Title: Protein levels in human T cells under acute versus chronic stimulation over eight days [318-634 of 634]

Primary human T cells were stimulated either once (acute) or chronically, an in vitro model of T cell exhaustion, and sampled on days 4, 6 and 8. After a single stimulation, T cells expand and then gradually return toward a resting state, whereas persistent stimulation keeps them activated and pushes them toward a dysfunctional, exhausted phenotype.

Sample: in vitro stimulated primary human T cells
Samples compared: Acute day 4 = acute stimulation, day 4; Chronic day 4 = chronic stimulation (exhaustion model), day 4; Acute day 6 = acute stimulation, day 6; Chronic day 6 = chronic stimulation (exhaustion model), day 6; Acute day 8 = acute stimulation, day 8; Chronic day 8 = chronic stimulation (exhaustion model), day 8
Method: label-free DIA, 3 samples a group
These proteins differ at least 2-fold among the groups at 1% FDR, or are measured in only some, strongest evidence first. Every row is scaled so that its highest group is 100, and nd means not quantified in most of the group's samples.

gene_name	Acute day 4	Chronic day 4	Acute day 6	Chronic day 6	Acute day 8	Chronic day 8
CYTH1	39	46	62	51	100	25
CYFIP2	57	38	89	43	100	45
APBB1IP	51	50	78	34	100	31
ODR4	57	79	48	100	23	96
SPTBN1	49	46	95	44	100	38
ARPC5	51	33	80	32	100	38
ANXA2	27	24	67	26	100	38
AHNAK	23	23	76	38	100	45
RENBP	29	30	44	34	100	34
CAP1	58	41	83	46	100	52
IL16	55	36	84	41	100	50
SLMAP	24	44	69	56	100	43
EIF2A	88	100	61	87	43	82
TTC4	100	98	54	84	27	71
VIM	41	38	60	34	100	75
CEP55	44	28	85	24	100	32
CBL	49	29	100	44	90	43
DOCK2	52	44	84	46	100	52
TMX4	24	26	75	31	100	35
RRP1	64	100	46	77	28	78
GNA13	48	43	58	47	100	48
FLCN	38	36	69	29	100	36
CD5	60	48	100	45	95	58
SPN	41	31	96	33	100	40
ECH1	50	45	100	65	86	86
RIF1	78	100	40	98	44	95
DNAAF5	100	82	47	79	38	71
TTC39C	47	28	68	41	100	39
TES	51	39	74	36	100	32
SGTA	100	68	65	98	25	42
PRKCQ	46	38	72	40	100	41
HSPD1	71	82	58	85	39	100
POLR3D	86	100	31	90	32	68
GPD2	44	95	38	93	29	100
TRADD	39	29	58	28	100	32
SBDS	84	100	55	95	45	86
IQGAP1	48	44	76	51	100	53
NOP2	84	96	57	100	31	79
COTL1	52	44	90	41	100	41
LYAR	63	100	54	97	39	88
RAB5C	49	43	88	45	100	51
BZW2	93	94	58	100	43	80
CASP4	64	40	90	25	100	25
PALM2AKAP2	36	31	100	63	73	67
ABCE1	86	100	49	91	46	82
MTFP1	41	65	34	80	28	100
PSMB6	92	87	49	100	39	90
ANKZF1	100	94	68	71	28	82
PIP4K2B	47	30	68	28	100	37
MIX23	68	96	42	96	33	100
SEPTIN9	59	46	92	52	100	50
SPART	70	100	57	95	28	88
TBCB	45	37	68	42	100	40
CAMK4	55	35	97	37	100	32
HPDL	79	100	43	93	36	85
SLC44A2	35	49	61	28	100	31
BCLAF1	85	89	51	100	28	93
NAPA	57	49	72	50	100	56
MRPL11	82	99	58	100	44	91
CELF1	86	92	53	100	41	89
TLN1	51	42	82	48	100	57
CD8A	34	30	63	31	100	34
HVCN1	41	83	38	83	57	100
ARFIP1	41	40	99	34	100	54
NT5C2	42	45	100	32	95	46
DOCK11	38	29	60	48	100	44
RBM17	100	92	60	87	41	81
GPATCH4	86	100	36	89	38	79
ACTR3	56	48	88	48	100	51
ACSL4	72	73	70	96	45	100
TFAM	81	100	53	88	44	98
SH3GLB2	61	40	86	50	100	46
CTBP1	53	44	80	60	100	48
WDR4	100	99	65	94	32	71
SMARCA5	60	98	55	100	41	93
ISG20	34	30	100	36	100	42
ABCF2	89	100	41	80	46	67
ACTR2	58	53	83	49	100	54
PHF6	57	100	41	78	35	82
NIBAN1	40	29	66	28	100	37
PPP2R5C	69	37	91	32	100	39
AKAP13	32	47	59	50	100	41
OSTF1	44	32	85	34	100	28
VAV1	52	34	86	40	100	45
PMPCA	89	100	64	100	45	98
H1-10	41	32	81	36	100	40
PMPCB	82	81	64	88	47	100
ARPC2	59	48	85	51	100	50
NAA15	96	100	63	90	47	79
ALDH6A1	34	27	100	35	88	44
ARL3	53	51	50	75	40	100
EEF1D	100	86	59	77	39	80
GFUS	63	51	70	45	100	47
FLNC	59	44	64	44	100	45
SH3KBP1	52	39	88	49	100	46
PRKAR1A	58	47	93	40	100	48
IPO7	100	98	64	88	49	76
ARHGAP9	63	52	96	42	100	47
STK39	52	46	100	52	88	53
C2CD2L	36	79	30	100	46	97
ITGA5	30	42	70	47	100	69
ASCC1	69	100	33	63	68	85
CCDC6	84	100	50	93	39	75
RBM19	63	90	30	100	40	84
LSS	66	29	95	39	100	48
CHMP2A	34	30	52	42	100	34
SRPRA	80	100	49	82	43	98
COX6C	37	38	90	41	100	48
ECI2	49	100	70	66	29	72
HMGB2	47	37	66	35	100	35
KPNA4	61	100	64	93	35	98
MCAT	87	100	57	84	34	84
ANXA5	37	33	74	49	100	53
DECR1	42	40	89	45	100	58
SLC25A22	70	86	42	87	47	100
TOMM40	64	78	46	85	35	100
KIF15	50	46	77	45	100	49
CYFIP1	49	41	75	50	100	48
RAB3GAP2	89	82	35	76	37	100
ACACA	83	100	65	86	40	87
LSG1	85	92	59	100	46	85
FABP5	99	94	70	89	34	100
CARD11	53	38	81	45	100	54
GK	35	58	41	96	47	100
DOCK5	54	36	91	50	100	60
MAP1LC3B2	78	91	40	65	100	67
ATL3	40	51	69	47	100	70
SLC25A24	38	42	61	41	100	53
CORO1A	59	43	81	52	100	53
PUS7	99	100	53	90	37	90
UBR5	83	94	54	92	45	100
PPP3CB	62	35	100	31	85	47
ARL6IP5	42	41	59	44	100	71
HSPA9	85	94	57	88	44	100
FDXR	35	42	45	54	100	67
PALS2	91	98	71	100	37	92
UCK2	82	100	42	97	36	71
WASF2	42	41	56	41	100	38
PSAT1	100	80	64	94	33	72
PAK2	58	45	76	46	100	44
LONP1	86	100	54	83	44	90
ZNF598	91	100	51	90	50	81
RPS6KA3	61	49	100	41	98	36
PPAT	83	99	57	100	36	82
TMEM33	65	72	36	83	36	100
ACSL1	46	64	41	87	41	100
LAMP1	53	47	82	51	100	62
EXOSC7	66	86	62	100	42	79
RB1	43	35	74	35	100	33
NOM1	54	90	43	100	42	68
PRDX4	65	61	60	81	35	100
CGGBP1	50	38	85	39	100	39
DEF6	50	39	75	39	100	41
NLE1	100	98	56	94	41	76
VDAC1	60	68	54	78	40	100
UTP20	95	93	33	100	57	69
MYH9	52	50	75	49	100	47
TIMM50	76	83	50	84	44	100
GRPEL1	75	84	39	78	37	100
PRKD2	58	35	79	68	100	64
TBL3	88	99	41	100	33	54
EML4	79	58	83	55	100	46
RPA1	53	54	62	49	100	45
CCDC51	73	65	47	78	36	100
IWS1	78	92	54	100	44	83
SYNGR2	86	100	45	95	48	98
PPT1	45	45	84	53	100	62
GMPR2	69	32	100	43	76	45
WDR77	100	80	51	85	44	78
NCKAP1L	43	41	73	50	100	58
HNRNPC	100	100	64	71	47	99
OTUD6B	89	91	50	100	37	73
TOMM34	90	94	60	100	41	84
PCYT1A	54	46	69	41	100	43
SRPRB	70	92	53	85	48	100
MAP7D1	37	45	64	43	100	54
SLC25A20	54	47	84	51	100	72
LANCL2	55	54	78	42	100	43
ARHGAP4	59	43	84	45	100	42
DHFR	100	75	85	52	68	49
C8orf33	91	100	37	67	39	69
WARS1	83	96	58	100	43	95
GBP1	72	49	76	55	100	41
DNM2	53	42	73	50	100	51
CDC42	37	47	86	44	100	51
IFITM1	43	38	81	40	100	40
RAP2B	37	45	70	54	100	37
SPC25	44	46	99	45	100	56
CAPNS1	53	38	88	69	100	59
LBR	50	50	76	56	100	69
TTC27	93	93	49	95	49	100
ARPC1B	55	44	81	44	100	48
GTPBP4	81	93	52	100	43	91
NHERF1	69	52	100	52	96	49
PKN1	66	46	88	55	100	66
REEP5	46	37	53	42	100	54
GRK6	45	51	62	53	100	51
SMAP1	43	49	71	43	100	47
SEPTIN6	50	42	94	47	100	46
IDH1	65	40	100	55	69	62
TOMM70	80	81	55	89	48	100
EXOSC3	84	100	59	96	35	85
RNASEH2B	52	39	99	57	100	55
ABCB10	68	100	53	97	40	84
ME2	69	75	59	85	44	100
MTHFD2	85	96	57	100	39	91
ELF1	49	43	100	48	83	44
IFI16	60	64	72	47	100	57
PHB2	76	85	56	88	45	100
MAPK3	67	45	97	57	100	71
FKBP11	61	81	39	74	37	100
PREX1	41	56	59	56	100	54
HSPH1	100	84	66	91	43	96
GLG1	74	65	83	46	100	61
DLAT	84	88	56	91	49	100
ERP29	57	42	81	50	100	63
STT3B	48	61	71	68	100	82
MICAL1	44	40	78	50	100	49
FAM107B	38	43	100	55	64	40
SRRM2	82	100	49	83	38	82
MAP2K3	57	100	54	80	49	82
SEC23A	53	46	74	46	100	61
ARRB2	58	46	82	52	100	53
CHEK1	100	79	53	75	46	63
FKBP4	86	100	60	93	46	79
MTX1	84	87	49	99	41	100
DOCK8	54	49	72	49	100	54
LMAN1	61	67	56	81	49	100
ANKRD44	59	48	83	48	100	52
TRMT5	84	100	53	98	42	99
USP11	70	39	100	53	86	50
OAT	94	100	84	88	50	90
DNASE2	38	40	70	40	100	74
STAU2	43	56	97	47	100	75
GPHN	76	87	64	92	48	100
ITPR1	64	85	57	92	44	100
WASHC5	49	46	86	52	100	54
NDUFA12	41	44	74	48	100	59
ATP2B1	65	93	49	100	51	94
TM9SF2	47	65	39	81	57	100
POFUT1	60	79	45	79	45	100
NFATC2	43	48	49	47	100	60
TRAP1	100	85	71	92	45	87
RABGGTB	99	98	52	90	48	100
SNX3	56	52	81	40	100	39
PIK3R1	73	45	100	45	89	45
NUMA1	40	62	53	77	50	100
ERMP1	41	51	88	63	100	70
TARS2	81	99	62	100	47	97
SLC27A2	40	41	60	61	46	100
PCK2	90	77	62	100	44	96
LEMD2	52	47	100	41	86	58
PSMB10	41	61	94	46	100	62
TATDN1	85	88	65	100	42	86
DNPEP	98	100	71	80	47	75
CORO1C	69	67	57	100	44	96
MAPK1	66	54	86	50	100	47
DDB2	61	53	85	49	100	59
AGFG1	81	100	58	88	49	61
ABI1	45	46	58	48	100	48
RELA	62	46	91	52	100	68
PRMT1	100	100	64	94	49	80
OTULIN	71	53	90	46	100	56
HSPA14	100	97	73	98	49	95
VPS11	43	45	75	45	100	52
VPS18	46	42	66	43	100	42
ATAD3A	62	82	47	100	49	84
LARP4	94	85	45	100	50	89
SEMA4D	56	52	100	49	85	51
TCAF2	51	47	100	49	81	44
PIK3CD	58	62	87	47	100	59
ABCD3	70	80	49	96	49	100
PUS1	93	85	63	85	46	100
SYNCRIP	80	100	61	91	49	81
ZAP70	52	48	78	49	100	57
TFB1M	91	83	65	87	45	100
OSBPL3	45	48	77	52	100	77
ARPC4	59	44	77	50	100	52
TRMT2A	100	99	58	77	42	85
STUB1	100	97	83	90	50	73
VDAC2	64	72	54	82	46	100
PBK	100	87	60	92	48	76
NUDCD3	100	83	71	88	50	67
RPIA	93	100	56	88	49	90
SORD	100	96	62	92	45	88
EXOSC10	78	100	63	98	46	81
DNAJA3	89	100	59	85	49	95
LASP1	49	48	84	47	100	46
WAS	52	48	79	51	100	48
DIAPH1	60	49	75	54	100	51
METAP2	98	100	47	70	54	63
SUPT16H	96	100	50	55	47	62
NAP1L4	64	54	81	49	100	46
ROCK1	49	50	77	53	100	55
STOML2	73	80	69	99	49	100
POLR3C	98	100	57	73	45	78
ERAP1	55	50	79	46	100	64
NDUFS5	52	48	85	59	100	60
EPS15L1	74	48	100	72	85	60
ATAD3B	64	89	62	74	46	100
DNM1	55	47	85	47	100	62
NACA	100	98	71	81	45	89
ANKRD17	67	76	45	100	47	88
NUDCD1	100	80	70	94	49	82
ARF5	53	50	86	58	100	55
PRPSAP1	51	46	75	54	100	49
NDUFB9	55	48	92	62	100	80
MAT2A	91	100	49	78	59	78
TOP1MT	87	100	54	75	46	74
CERT1	47	68	48	100	59	83
KIFC1	59	49	69	52	100	55
AASDHPPT	100	85	62	93	48	54
IKBKB	49	58	97	76	100	73
DBNL	71	59	82	57	100	49
PYM1	50	54	95	50	100	49
ZNF706	94	100	74	95	50	82
PRAF2	63	49	87	69	100	92